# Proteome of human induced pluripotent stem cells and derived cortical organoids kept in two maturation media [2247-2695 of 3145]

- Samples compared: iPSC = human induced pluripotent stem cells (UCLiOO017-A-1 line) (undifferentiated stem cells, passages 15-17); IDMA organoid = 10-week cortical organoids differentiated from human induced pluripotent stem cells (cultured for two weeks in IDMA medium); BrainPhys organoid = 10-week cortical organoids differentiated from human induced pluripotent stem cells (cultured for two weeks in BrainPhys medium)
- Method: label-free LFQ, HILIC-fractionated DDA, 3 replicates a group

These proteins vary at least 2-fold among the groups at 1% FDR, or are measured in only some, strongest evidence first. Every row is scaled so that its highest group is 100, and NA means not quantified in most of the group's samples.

Gene,iPSC,IDMA organoid,BrainPhys organoid
DCPS,100,78,35
RO60,41,100,65
DNAAF10,100,77,37
WAC,100,45,NA
WDR41,40,43,100
COQ8A,100,39,NA
IPO5,100,63,39
ZFYVE1,42,63,100
H0YC42,52,34,100
MRPL27,100,43,94
RPP38,100,36,NA
SLC25A13,71,40,100
NIP7,100,45,39
DCHS1,NA,100,38
LMAN2,36,87,100
WBP2,50,100,35
AKAP5,NA,35,100
ACTR3,47,83,100
HSPA9,100,49,84
PBLD,NA,100,36
SF3B3,100,68,47
HM13,40,46,100
SIRT3,35,70,100
HNRNPUL2,40,72,100
HSP90AB1,100,57,48
PDE6D,38,100,69
TBC1D9B,40,100,98
PTPRO,NA,41,100
COL6A1,100,47,39
RABAC1,100,36,NA
RPA3,100,68,40
ISY1,100,41,NA
USP30,NA,38,100
GOLIM4,100,37,34
XPO7,47,77,100
C1orf21,51,100,41
ABCD3,44,76,100
SSR1,100,42,84
PLA2G15,37,66,100
UQCRC2,36,46,100
INF2,100,52,38
OXSR1,41,86,100
LSS,42,95,100
STX16,NA,40,100
YWHAZ,38,100,57
PTPN9,44,66,100
NT5DC2,42,56,100
HADHA,45,66,100
ITGA5,100,NA,37
SYPL1,81,35,100
GMPPB,46,50,100
SCP2,44,98,100
UCHL5,46,94,100
OCIAD2,36,41,100
MTCL2,46,100,NA
RPL28,100,39,69
TBC1D15,100,43,40
ZNF207,100,99,41
KDSR,35,86,100
PARVA,100,39,NA
ELP1,100,44,55
GGPS1,41,89,100
OLA1,45,100,97
REEP1,NA,42,100
HMGB1/HMGB1P1,100,91,42
CBR1,100,51,40
ELP3,100,41,38
KSR1,47,99,100
PCCA,42,75,100
PAK1IP1,100,39,53
SRSF5,100,64,41
CCDC51,37,48,100
ZNF318,100,39,NA
USP47,45,86,100
TRMT6,100,42,41
SPG7,45,43,100
NFIB,NA,100,31
DYNC1I2,47,100,64
DPF1,NA,100,41
SRGAP1,NA,100,39
STK24,79,100,44
NUDCD2,100,44,39
TMEM63C,NA,43,100
CFAP36,41,100,NA
SRP9,37,100,60
RPL14,100,38,37
SNRK,NA,42,100
GPAT4,43,89,100
THOC2,100,44,60
UBTD2,43,100,70
TRIP12,100,61,47
RPL26,100,68,41
CASP3,100,41,40
RTRAF,100,67,37
ADK,41,100,94
MRPL4,100,38,66
PDE12,46,92,100
BABAM2,36,100,60
ZYX,100,41,39
UBA2,100,72,37
NOMO2/NOMO3,100,45,76
TRAPPC1,44,100,86
LTN1,100,48,44
PFKL,45,87,100
SLC4A7,100,47,NA
NUDCD3,40,100,62
AAAS,100,43,66
MRPS26,44,52,100
CDH4,NA,100,40
CDK18,100,NA,37
LRSAM1,46,100,90
DNAJC16,68,38,100
TAB2,100,38,NA
ABCE1,100,49,54
GLDC,100,43,71
SLC25A20,NA,37,100
HEXA,42,100,85
SSBP3,57,100,43
STAM2,41,100,76
SYT11,NA,41,100
COIL,100,37,NA
EIF2AK2,100,44,39
USO1,100,69,47
DHPS,100,40,NA
PSME4,66,45,100
AMER2,NA,100,40
EXOSC4,100,48,42
CCAR2,100,88,47
FBXL18,40,100,88
MRPL13,100,40,70
TRMT1,100,32,NA
DAB2IP,50,100,38
LAMTOR4,NA,100,38
LGALS3BP,43,50,100
HDAC4,39,100,59
FLOT1,49,83,100
POGLUT1,100,58,41
ELMOD2,40,51,100
MRPL11,100,40,61
PLBD2,38,70,100
GAS7,NA,100,43
ELAVL1,100,95,40
RPRD1B,100,85,42
WDFY3,41,84,100
RANGAP1,100,41,62
FLCN,100,45,NA
DYM,95,100,41
LMAN2L,41,73,100
RELCH,48,95,100
NDUFA5,47,65,100
ELOB,46,100,75
TAF15,100,100,45
ALS2,43,100,83
CTTNBP2NL,100,100,47
AHSA1,100,81,44
M6PR,40,61,100
PSMG2,100,54,44
GOLM1,100,52,43
AGTPBP1,47,100,87
NDUFAF4,41,82,100
IQSEC2,46,100,65
PNPT1,100,46,69
FER,41,100,82
TNIK,66,100,48
SLC1A2,NA,38,100
VAMP7,45,92,100
SYNE1,NA,100,47
DNAJC11,48,86,100
KIAA2013,100,53,46
ABL2,45,100,100
TRMT5,100,41,40
INTS11,100,46,50
OGT,45,100,89
UGGT1,49,66,100
UAP1L1,43,90,100
SNRNP70,100,91,47
SCAF4,100,45,48
MRPS17,100,41,63
RACK1,100,42,62
TXNDC17,100,49,44
XIAP,100,68,41
CHMP1A,44,89,100
AP1G1,44,100,99
PPID,100,60,44
FECH,44,69,100
AP1B1,46,100,91
SPATA33,62,100,41
EPN2,48,100,43
SMOC1,NA,100,41
SIN3A,100,66,45
ROCK2,45,58,100
CIAO3,41,100,49
TAOK2,46,100,98
MRPS34,41,47,100
OSGEP,100,44,86
ZNF22,100,96,45
NAP1L4,88,100,45
NHP2,100,40,NA
HEATR5B,45,100,100
PEX5L,NA,40,100
NUDT19,NA,43,100
YY1,100,90,47
LIPA,100,44,71
LMF2,41,41,100
LOC122526780,46,100,NA
SEPTIN2,91,100,49
STXBP3,100,43,47
MCOLN1,NA,42,100
NDP,NA,100,26
SYBU,NA,100,43
TUBGCP4,100,43,NA
MEMO1,100,45,62
COX7A2L,48,48,100
BTF3L4,100,92,48
DTD1,42,100,78
RP2,42,100,67
HSD17B4,100,48,61
WASF2,100,42,NA
CNDP2,100,66,41
TAMM41,47,100,99
FERMT2,100,68,43
UBE2L3,100,72,46
RBM12B,75,100,43
UXS1,100,44,57
CNOT2,100,74,47
YARS2,100,41,63
SIAE,NA,39,100
ECI2,47,92,100
YEATS4,100,78,43
DYNC2H1,100,55,44
LMAN1,100,43,66
HPRT1,47,100,75
CTNNA1,100,71,50
A0A590UK80,100,54,48
SLC25A15,43,96,100
VPS33A,48,100,90
RPSA,100,43,44
TARS3,44,100,71
RPL21,100,45,64
DARS2,70,43,100
GLMN,100,46,46
DNAJB1,48,83,100
PHF10,100,43,47
TNR,NA,100,47
ACTB,50,88,100
MPZL1,43,75,100
FAM193A,100,47,NA
MRPL16,63,43,100
FAM120B,47,100,100
U2AF2,100,91,45
CENPV,45,100,59
HDGFL2,100,68,49
PRP4K,100,44,78
SLC2A13,NA,46,100
ISOC1,47,100,51
EML4,100,69,48
MFF,48,93,100
GLB1,46,66,100
KCTD10,100,47,57
KIDINS220,44,100,89
GORASP2,46,94,100
TMED8,48,75,100
TLN2,45,100,82
PBDC1,100,55,50
TRMT10C,75,49,100
CPLX2,NA,28,100
MTCH1,43,98,100
PLXNB2,49,70,100
PDE4D,NA,51,100
ATG4B,46,71,100
PTP4A2,47,45,100
ASMTL,63,46,100
MRPL23,47,48,100
CCDC88A,45,100,68
TARS2,100,48,90
ATP1B3,48,100,99
PITPNA,44,97,100
ATN1,100,42,NA
LAP3,100,45,52
TSC22D1,51,100,44
ARMC6,100,47,61
NUP205,100,48,64
ISCA1,46,73,100
CCDC12,100,47,NA
PDCD6,44,100,76
PRMT1,100,45,69
PPM1B,100,52,45
PFDN4,100,34,NA
ERP29,100,50,65
PDF,45,75,100
CPOX,100,44,58
WFS1,100,47,53
ME3,NA,40,100
IMPDH2,100,51,47
HSPA1B/HSPA1A,55,100,48
CIAPIN1,100,54,48
CAPZB,49,100,65
FHIP2A,47,65,100
SIGMAR1,NA,39,100
GYG2,82,46,100
PYCR1,100,47,48
NEGR1,NA,100,52
GPX1,100,63,47
SMU1,100,68,47
PDCD5,76,100,47
MED16,100,55,46
JAKMIP1,NA,100,47
GFM1,81,46,100
KIAA1191,45,100,53
NELFB,100,57,47
CABLES2,NA,100,49
EIF3J,100,94,50
GAB1,48,100,59
RPL10,100,67,49
CCS,100,93,47
RBM33,100,41,NA
AKR1A1,47,100,86
CISD2,47,64,100
STRADA,48,100,78
MIA2,100,48,50
CSNK2A1/CSNK2A3,47,55,100
EIF4H,100,98,48
PDE2A,NA,100,44
FAM3C,49,100,79
FASTKD5,70,48,100
PTOV1,100,48,NA
GLIPR2,49,100,55
PUM1,100,62,50
PTRH2,100,48,71
BORCS6,50,100,52
WNK2,49,100,92
SNRPA,100,75,48
SEC11C,NA,48,100
COMT,51,50,100
CPVL,100,NA,48
RGMA,NA,100,34
NDUFS5,49,100,73
AGAP2,NA,100,50
ACSL6,NA,45,100
TBCEL,49,56,100
PSMC6,49,66,100
ARHGEF18,100,63,50
FABP7,NA,100,47
NUBP2,NA,49,100
PSD,NA,100,52
TMOD2,NA,100,47
KIAA0513,NA,52,100
ZC3H4,100,56,NA
HS6ST2,NA,46,100
UBE2A,100,53,NA
CADM2,NA,46,100
CHD3,NA,100,47
CFDP1,100,49,NA
TRIM67,NA,100,48
SLC1A3,NA,48,100
CNTNAP1,NA,50,100
TMEM163,NA,41,100
DCC,NA,100,43
MT-ND5,NA,47,100
NLGN2,NA,100,54
KCNAB2,NA,53,100
ATP2B2,NA,58,100
POU3F2,NA,100,52
PCDH17,NA,100,48
SLC38A2,100,NA,43
CPNE6,NA,100,44
ELAVL4,NA,100,48
TBR1,NA,100,59
PHF24,NA,52,100
MPC2,NA,39,100
RPH3A,NA,39,100
PLGRKT,NA,57,100
LMTK3,NA,100,58
PCDH10,NA,100,55
THSD7A,NA,100,55
SIRPA/SIRPB1,NA,45,100
FUT9,NA,51,100
TNC,NA,100,54
DCLK2,NA,100,61
RUNDC3A,NA,59,100
NDRG1,NA,100,58
ATP5F1D,NA,54,100
MAPT,NA,100,57
APBA1,NA,100,55
TUBB8/TUBB8B,NA,51,100
PRRT2,NA,100,53
CBX8,NA,100,59
APLP1,NA,100,58
GRIK3,NA,62,100
ADGRG1,NA,100,58
CPNE4,NA,50,100
TIMM13,100,52,NA
PNPLA8,NA,57,100
SEMA4B,100,57,NA
NGEF,NA,100,59
PAK5,NA,100,56
GRM5,NA,100,56
CISD1,NA,100,46
LSAMP,NA,100,58
MRAS,NA,100,62
NDUFB3,NA,61,100
MMAA,NA,60,100
GNB1,NA,100,63
DIRAS2,NA,48,100
C1QTNF4,NA,54,100
KLHL14,NA,100,51
SCUBE1,NA,59,100
SERPINI1,NA,100,61
LSM1,NA,59,100
LRRC4B,NA,100,67
KIN,100,56,NA
GRID1,NA,64,100
NPNT,NA,61,100
RABL2B/RABL2A,NA,62,100
MAP1LC3B/MAP1LC3B2,NA,100,40
CLSTN3,NA,62,100
NRXN1,NA,100,63
EXOC6,NA,56,100
CRYL1,NA,100,56
SRR,NA,62,100
RHOB,NA,100,62
HINT3,NA,62,100
DIRAS1,NA,62,100
CPE,NA,68,100
RCAN1,NA,64,100
ADAP1,NA,61,100
DLG2,NA,100,65
LY6H,NA,100,64
TMEM65,NA,56,100
SLC17A7,NA,50,100
CCNY,NA,53,100
SMPD3,NA,100,65
CNTNAP2,NA,100,56
SATB2,NA,100,68
GPM6A,NA,72,100
ADGRL3,NA,100,51
OSBPL6,NA,66,100
CAMK2A,NA,100,63
DPP7,NA,75,100
HSPA6/HSPA7,100,73,NA
SLC8A1,NA,62,100
NDRG4,NA,100,62
PRAF2,NA,64,100
RIMS1,NA,67,100
TSPAN14,NA,66,100
SV2B,NA,55,100
MGST3,NA,63,100
PLXNA2,NA,68,100
PRNP,NA,100,71